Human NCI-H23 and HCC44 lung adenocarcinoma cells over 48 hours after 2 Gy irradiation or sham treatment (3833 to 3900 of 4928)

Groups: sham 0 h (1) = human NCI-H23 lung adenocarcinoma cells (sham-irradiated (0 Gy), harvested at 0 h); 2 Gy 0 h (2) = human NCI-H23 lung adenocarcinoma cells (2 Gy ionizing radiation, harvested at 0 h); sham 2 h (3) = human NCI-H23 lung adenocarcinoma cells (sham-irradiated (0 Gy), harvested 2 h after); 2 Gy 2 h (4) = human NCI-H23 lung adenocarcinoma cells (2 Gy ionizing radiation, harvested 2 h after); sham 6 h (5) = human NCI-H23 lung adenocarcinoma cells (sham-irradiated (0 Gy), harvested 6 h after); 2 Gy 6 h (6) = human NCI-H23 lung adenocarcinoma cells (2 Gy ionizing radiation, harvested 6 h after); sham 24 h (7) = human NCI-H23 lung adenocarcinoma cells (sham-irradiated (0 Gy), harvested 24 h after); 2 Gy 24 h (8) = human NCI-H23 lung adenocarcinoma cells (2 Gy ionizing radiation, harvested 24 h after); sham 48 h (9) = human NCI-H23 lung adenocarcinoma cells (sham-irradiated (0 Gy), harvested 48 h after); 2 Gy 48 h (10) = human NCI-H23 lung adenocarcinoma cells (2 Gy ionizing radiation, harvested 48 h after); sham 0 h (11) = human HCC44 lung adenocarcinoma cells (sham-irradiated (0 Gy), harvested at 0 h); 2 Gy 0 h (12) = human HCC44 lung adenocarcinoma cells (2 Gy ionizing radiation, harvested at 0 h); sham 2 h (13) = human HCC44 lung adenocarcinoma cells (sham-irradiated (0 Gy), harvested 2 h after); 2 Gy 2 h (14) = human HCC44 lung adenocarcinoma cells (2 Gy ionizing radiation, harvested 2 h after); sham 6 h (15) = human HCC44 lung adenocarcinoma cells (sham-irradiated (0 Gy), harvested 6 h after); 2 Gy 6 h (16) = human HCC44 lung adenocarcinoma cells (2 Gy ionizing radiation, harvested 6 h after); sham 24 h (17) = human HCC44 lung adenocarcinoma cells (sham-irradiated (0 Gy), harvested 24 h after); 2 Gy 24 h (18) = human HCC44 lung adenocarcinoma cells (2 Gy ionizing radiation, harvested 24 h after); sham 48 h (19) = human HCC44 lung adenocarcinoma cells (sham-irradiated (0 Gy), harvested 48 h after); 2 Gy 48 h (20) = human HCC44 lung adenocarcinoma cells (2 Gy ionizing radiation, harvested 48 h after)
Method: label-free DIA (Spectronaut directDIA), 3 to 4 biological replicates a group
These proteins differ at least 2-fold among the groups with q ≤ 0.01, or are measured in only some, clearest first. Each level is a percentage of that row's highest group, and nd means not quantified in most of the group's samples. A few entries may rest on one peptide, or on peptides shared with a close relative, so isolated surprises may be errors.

| Gene | Description | sham 0 h (1) | 2 Gy 0 h (2) | sham 2 h (3) | 2 Gy 2 h (4) | sham 6 h (5) | 2 Gy 6 h (6) | sham 24 h (7) | 2 Gy 24 h (8) | sham 48 h (9) | 2 Gy 48 h (10) | sham 0 h (11) | 2 Gy 0 h (12) | sham 2 h (13) | 2 Gy 2 h (14) | sham 6 h (15) | 2 Gy 6 h (16) | sham 24 h (17) | 2 Gy 24 h (18) | sham 48 h (19) | 2 Gy 48 h (20) |
| --- | --- | --- | --- | --- | --- | --- | --- | --- | --- | --- | --- | --- | --- | --- | --- | --- | --- | --- | --- | --- | --- |
| ARHGEF40 | Rho guanine nucleotide exchange factor 40 | 41 | 50 | 53 | 72 | 52 | 64 | 69 | 64 | 77 | 100 | 82 | 89 | 100 | 68 | 87 | 83 | 70 | 71 | 61 | 82 |
| GPN1 | GPN-loop GTPase 1 | 54 | 61 | 79 | 98 | 75 | 78 | 82 | 100 | 89 | 95 | 62 | 52 | 45 | 49 | 56 | 45 | 52 | 46 | 38 | 37 |
| SAMD1 | Sterile alpha motif domain-containing protein 1 | 100 | 70 | 73 | 56 | 60 | 70 | 66 | 47 | 36 | 35 | 88 | 76 | 52 | 70 | 77 | 64 | 58 | 80 | 71 | 50 |
| RNF123 | E3 ubiquitin-protein ligase RNF123 | 51 | 39 | 56 | 49 | 68 | 54 | 73 | 74 | 86 | 100 | 49 | 36 | 50 | 36 | 35 | 38 | 57 | 48 | 40 | 53 |
| POU2F1 | POU domain, class 2, transcription factor 1 | 55 | 59 | 60 | 44 | 49 | 53 | 55 | 50 | 48 | 54 | 85 | 78 | 74 | 76 | 80 | 87 | 85 | 80 | 100 | 86 |
| TAF7 | Transcription initiation factor TFIID subunit 7 | 90 | 75 | 100 | 64 | 51 | 75 | 83 | 69 | 74 | 85 | 47 | 50 | 42 | 48 | 51 | 43 | 48 | 46 | 54 | 44 |
| GNA13 | Guanine nucleotide-binding protein subunit alpha-13 | 64 | 71 | 48 | 61 | 72 | 60 | 49 | 53 | 63 | 54 | 97 | 100 | 83 | 82 | 81 | 88 | 80 | 93 | 80 | 96 |
| BTN3A3 | Butyrophilin subfamily 3 member A3 | nd | 33 | 48 | 80 | 58 | 46 | 40 | 36 | 57 | nd | 85 | 58 | 80 | 65 | 86 | 80 | 86 | 88 | 100 | 99 |
| ZC3H6 | Zinc finger CCCH domain-containing protein 6 | 21 | 25 | 37 | 29 | 37 | 43 | 40 | 48 | 100 | 93 | nd | nd | nd | nd | nd | nd | nd | nd | nd | nd |
| TMPO | Lamina-associated polypeptide 2, isoforms beta/gamma | 100 | 66 | 79 | 43 | 52 | 56 | 63 | 46 | 42 | 42 | 47 | 40 | 34 | 46 | 52 | 37 | 37 | 49 | 45 | 34 |
| PRKCI | Protein kinase C iota type | 67 | 77 | 57 | 72 | 57 | 69 | 81 | 95 | 100 | 85 | 48 | 45 | 57 | 50 | 45 | 52 | 56 | 56 | 47 | 50 |
| TSPAN4 | Tetraspanin-4 | 35 | 56 | 45 | 36 | 44 | 46 | 50 | 41 | 39 | 41 | 81 | 100 | 69 | 66 | 91 | 81 | 73 | 80 | 96 | 84 |
| BASP1 | Brain acid soluble protein 1 | 59 | 80 | 65 | 51 | 60 | 62 | 71 | 63 | 56 | 56 | 43 | 39 | 40 | 53 | 46 | 45 | 59 | 60 | 100 | 79 |
| NUBPL | Iron-sulfur cluster transfer protein NUBPL | 96 | 100 | 74 | 84 | 93 | 86 | 80 | 88 | 89 | 78 | 55 | 61 | 54 | 64 | 50 | 49 | 58 | 60 | 70 | 75 |
| SPINT1 | Kunitz-type protease inhibitor 1 | nd | 47 | nd | 26 | nd | nd | 28 | 49 | 64 | 72 | nd | nd | nd | nd | nd | nd | nd | 65 | 85 | 100 |
| ULK3 | Serine/threonine-protein kinase ULK3 | 46 | 51 | 59 | 68 | 53 | 67 | 68 | 77 | 82 | 100 | 24 | nd | 42 | 32 | 44 | 30 | 34 | 30 | 39 | 58 |
| PRPF38A | Pre-mRNA-splicing factor 38A | 100 | 35 | 33 | 40 | 40 | 30 | 49 | 43 | 34 | 34 | 27 | 38 | 22 | 25 | 26 | 21 | 23 | 42 | 23 | 30 |
| PRKAR1B | cAMP-dependent protein kinase type I-beta regulatory subunit | 76 | 81 | 79 | 74 | 73 | 79 | 50 | 68 | 29 | 45 | 100 | 84 | 89 | 85 | 75 | 90 | 88 | 97 | 80 | 83 |
| DDA1 | DET1- and DDB1-associated protein 1 | 41 | 26 | 100 | 61 | 52 | 85 | 82 | 64 | 74 | 82 | 39 | 45 | 38 | 52 | 46 | 47 | 65 | 40 | 79 | 58 |
| TMUB2 | Transmembrane and ubiquitin-like domain-containing protein 2 | 55 | 69 | 60 | 64 | 66 | 57 | 42 | 41 | 39 | 47 | 93 | 79 | 84 | 87 | 88 | 98 | 81 | 84 | 100 | 88 |
| CKAP2 | Cytoskeleton-associated protein 2 | 65 | 62 | 68 | 61 | 67 | 73 | 73 | 90 | 42 | 66 | 54 | 64 | 75 | 70 | 58 | 100 | 49 | 69 | 48 | 44 |
| PSMC3 | 26S proteasome regulatory subunit 6A | 57 | 57 | 76 | 77 | 65 | 79 | 81 | 94 | 93 | 100 | 48 | 43 | 58 | 53 | 56 | 54 | 64 | 40 | 47 | 40 |
| BRAF | Serine/threonine-protein kinase B-raf | 74 | 75 | 82 | 75 | 70 | 80 | 88 | 94 | 82 | 100 | 45 | 35 | 33 | 45 | 45 | 47 | 36 | 34 | 48 | 62 |
| IPO5 | Importin-5 | 74 | 74 | 91 | 79 | 73 | 95 | 89 | 96 | 93 | 100 | 57 | 60 | 55 | 55 | 58 | 57 | 67 | 51 | 58 | 50 |
| LYSMD2 | LysM and putative peptidoglycan-binding domain-containing protein 2 | 52 | 68 | 74 | 51 | 50 | 62 | 46 | 47 | 32 | 67 | 72 | 71 | 71 | 85 | 89 | 66 | 83 | 49 | 100 | 54 |
| TTC17 | Tetratricopeptide repeat domain 17 | 73 | 75 | 64 | 83 | 74 | 64 | 63 | 62 | 49 | 56 | 98 | 89 | 97 | 92 | 85 | 95 | 80 | 100 | 82 | 95 |
| OASL | 2'-5'-oligoadenylate synthase-like protein | nd | nd | nd | nd | nd | nd | nd | nd | nd | nd | nd | nd | 28 | 25 | 27 | 35 | 46 | 43 | 61 | 100 |
| SURF1 | Surfeit locus protein 1 | 100 | 96 | 69 | 76 | 93 | 83 | 71 | 78 | 74 | 67 | 56 | 62 | 38 | 49 | 49 | 48 | 40 | 47 | 47 | 64 |
| RPL4 | Large ribosomal subunit protein uL4 | 54 | 49 | 58 | 70 | 68 | 56 | 55 | 60 | 57 | 52 | 94 | 99 | 100 | 81 | 82 | 93 | 69 | 77 | 59 | 76 |
| XPO1 | Exportin-1 | 66 | 61 | 86 | 83 | 78 | 89 | 83 | 93 | 98 | 100 | 52 | 46 | 66 | 63 | 60 | 59 | 72 | 57 | 64 | 61 |
| GYS1 | Glycogen [starch] synthase, muscle | 52 | 41 | 49 | 66 | 58 | 53 | 65 | 72 | 70 | 100 | 45 | 42 | 55 | 46 | 43 | 54 | 62 | 43 | 35 | 27 |
| PFN3 | Profilin-3 | 69 | 58 | 78 | 69 | 67 | 88 | 69 | 77 | 85 | 100 | nd | nd | 30 | 19 | nd | 32 | 32 | 26 | 34 | 31 |
| PCNP | PEST proteolytic signal-containing nuclear protein | 79 | 94 | 100 | 80 | 78 | 91 | 90 | 84 | 80 | 94 | 49 | 60 | 45 | 61 | 60 | 50 | 60 | 45 | 66 | 46 |
| CDR2 | Cerebellar degeneration-related protein 2 | 42 | 50 | 49 | 37 | 50 | 42 | 37 | 43 | 32 | 23 | 100 | 93 | 40 | 93 | 58 | 69 | 60 | 56 | 68 | 71 |
| SEMA3A | Semaphorin-3A | 79 | 81 | 49 | 65 | 100 | 74 | 82 | 83 | 71 | 50 | 53 | 42 | 44 | 51 | 38 | 43 | 49 | 60 | 52 | 69 |
| RBKS | Ribokinase | 48 | 50 | 62 | 56 | 53 | 71 | 57 | 72 | 100 | 71 | 26 | 24 | 28 | 27 | 33 | 27 | 45 | 20 | 48 | 29 |
| PIP5K1C | Phosphatidylinositol 4-phosphate 5-kinase type-1 gamma | 45 | 63 | 42 | 62 | 56 | 52 | 58 | 61 | 57 | 58 | 76 | 77 | 73 | 80 | 77 | 71 | 86 | 93 | 97 | 100 |
| SSR1 | Translocon-associated protein subunit alpha | 59 | 56 | 56 | 45 | 35 | 52 | 48 | 42 | 41 | 50 | 85 | 86 | 68 | 81 | 71 | 72 | 76 | 89 | 100 | 85 |
| PSMD5 | 26S proteasome non-ATPase regulatory subunit 5 | 62 | 64 | 78 | 79 | 64 | 85 | 87 | 96 | 99 | 100 | 49 | 57 | 48 | 46 | 47 | 49 | 70 | 42 | 59 | 45 |
| NME3 | Nucleoside diphosphate kinase 3 | 89 | 100 | 79 | 78 | 90 | 82 | 84 | 84 | 91 | 70 | 54 | 53 | 40 | 57 | 58 | 49 | 57 | 55 | 90 | 72 |
| CCDC12 | Coiled-coil domain-containing protein 12 | 100 | 57 | 73 | 37 | 45 | 52 | 56 | 49 | 50 | 58 | 25 | 37 | 33 | 37 | 37 | 33 | 39 | 35 | 48 | 33 |
| NUDT16 | U8 snoRNA-decapping enzyme | 48 | 51 | 58 | 64 | 68 | 61 | 64 | 71 | 66 | 66 | 59 | 55 | 92 | 74 | 86 | 89 | 80 | 85 | 89 | 100 |
| SNX2 | Sorting nexin-2 | 67 | 69 | 77 | 73 | 75 | 84 | 79 | 86 | 100 | 95 | 48 | 64 | 66 | 61 | 57 | 58 | 78 | 68 | 73 | 66 |
| CDK2AP1 | Cyclin-dependent kinase 2-associated protein 1 | 100 | 54 | 80 | 34 | 42 | 42 | 53 | 39 | 25 | 41 | 89 | 88 | 54 | 61 | 80 | 61 | 77 | 89 | 88 | 45 |
| INCENP | Inner centromere protein | 100 | 64 | 46 | 45 | 61 | 52 | 61 | 45 | 44 | 30 | 43 | 48 | 34 | 39 | 42 | 35 | 26 | 48 | 21 | 29 |
| SLC35D1 | Nucleotide sugar transporter SLC35D1 | 100 | 82 | 72 | 79 | 86 | 69 | 70 | 76 | 70 | 52 | 57 | 23 | 49 | 60 | 49 | 41 | 40 | 52 | 33 | 40 |
| PRKRA | Interferon-inducible double-stranded RNA-dependent protein kinase activator A | 66 | 59 | 73 | 75 | 72 | 71 | 70 | 81 | 100 | 92 | 64 | 63 | 73 | 66 | 65 | 68 | 54 | 60 | 48 | 59 |
| RABGAP1 | Rab GTPase-activating protein 1 | 47 | 43 | 61 | 57 | 47 | 66 | 73 | 88 | 89 | 100 | 43 | 41 | 40 | 36 | 33 | 37 | 67 | 38 | 58 | 44 |
| ZMYND8 | MYND-type zinc finger-containing chromatin reader ZMYND8 | 100 | 81 | 60 | 51 | 56 | 50 | 80 | 53 | 71 | 48 | 43 | 56 | 34 | 38 | 41 | 33 | 34 | 49 | 28 | 29 |
| FOSL2 | Fos-related antigen 2 | 58 | 45 | 56 | 38 | 36 | 36 | 48 | 40 | 40 | 43 | 79 | 94 | 86 | 89 | 95 | 88 | 72 | 85 | 100 | 69 |
| IRS1 | Insulin receptor substrate 1 | 45 | 45 | 64 | 55 | 58 | 68 | 85 | 76 | 95 | 100 | 50 | 48 | 50 | 49 | 51 | 61 | 87 | 69 | 100 | 94 |
| TIAL1 | Nucleolysin TIAR | 89 | 64 | 52 | 56 | 65 | 54 | 56 | 45 | 38 | 38 | 100 | 93 | 79 | 86 | 96 | 84 | 66 | 84 | 66 | 57 |
| MMP15 | Matrix metalloproteinase-15 | 53 | 57 | 40 | 40 | 43 | 44 | 55 | 48 | 70 | 54 | 73 | 75 | 48 | 60 | 55 | 60 | 77 | 86 | 80 | 100 |
| BORCS5 | BLOC-1-related complex subunit 5 | 86 | 100 | 100 | 80 | 88 | 90 | 91 | 97 | 93 | 90 | 51 | 52 | 44 | 52 | 45 | 40 | 56 | 46 | 69 | 55 |
| RAB22A | Ras-related protein Rab-22A | 62 | 66 | 50 | 59 | 65 | 54 | 53 | 55 | 52 | 57 | 88 | 84 | 96 | 88 | 83 | 100 | 82 | 92 | 70 | 76 |
| ITGA2 | Integrin alpha-2 | 51 | 62 | 47 | 50 | 53 | 49 | 51 | 51 | 54 | 53 | 100 | 95 | 74 | 84 | 88 | 85 | 64 | 69 | 64 | 54 |
| BET1 | BET1 homolog | 96 | 100 | 100 | 76 | 84 | 85 | 88 | 77 | 97 | 93 | 50 | 49 | 46 | 58 | 47 | 50 | 44 | 43 | 69 | 52 |
| CFDP1 | Craniofacial development protein 1 | 50 | 54 | 87 | 61 | 51 | 68 | 83 | 73 | 82 | 100 | 37 | 42 | 34 | 46 | 41 | 32 | 73 | 33 | 70 | 36 |
| B3GALNT2 | UDP-GalNAc:beta-1,3-N-acetylgalactosaminyltransferase 2 | 58 | 51 | 46 | 67 | 54 | 60 | 47 | 41 | 43 | 47 | 95 | 89 | 86 | 79 | 86 | 100 | 80 | 78 | 78 | 92 |
| SAMD4B | Protein Smaug homolog 2 | 51 | 54 | 66 | 59 | 52 | 58 | 55 | 54 | 49 | 52 | 100 | 84 | 87 | 91 | 100 | 95 | 84 | 80 | 71 | 67 |
| HKDC1 | Hexokinase HKDC1 | 52 | 40 | 50 | 40 | 37 | 48 | 34 | 35 | 34 | 41 | 81 | 79 | 53 | 75 | 76 | 79 | 84 | 56 | 100 | 65 |
| PCNA | Proliferating cell nuclear antigen | 72 | 57 | 100 | 75 | 74 | 97 | 86 | 87 | 78 | 80 | 44 | 41 | 47 | 47 | 50 | 48 | 68 | 44 | 69 | 50 |
| RPL13A | Large ribosomal subunit protein uL13 | 47 | 47 | 54 | 63 | 59 | 51 | 52 | 52 | 51 | 51 | 90 | 100 | 91 | 78 | 71 | 84 | 62 | 69 | 54 | 68 |
| SFMBT1 | Scm-like with four MBT domains protein 1 | 100 | 100 | 99 | 91 | 93 | 98 | 93 | 84 | 72 | 69 | 54 | 25 | 70 | 71 | 69 | 62 | 68 | 56 | 45 | 55 |
| GNG12 | Guanine nucleotide-binding protein G(I)/G(S)/G(O) subunit gamma-12 | 58 | 72 | 58 | 50 | 60 | 49 | 50 | 50 | 51 | 43 | 80 | 76 | 64 | 69 | 79 | 78 | 78 | 82 | 100 | 84 |
| MTDH | Protein LYRIC | 50 | 52 | 48 | 45 | 48 | 47 | 52 | 43 | 47 | 44 | 77 | 77 | 64 | 71 | 81 | 75 | 76 | 80 | 100 | 83 |
| PARL | Presenilin-associated rhomboid-like protein, mitochondrial | 73 | 66 | 48 | 61 | 66 | 47 | 50 | 52 | 50 | 49 | 99 | 92 | 89 | 85 | 96 | 90 | 79 | 100 | 85 | 95 |
| INTS7 | Integrator complex subunit 7 | 100 | 79 | 81 | 78 | 72 | 81 | 76 | 76 | 47 | 48 | 92 | 69 | 67 | 73 | 79 | 75 | 68 | 66 | 46 | 46 |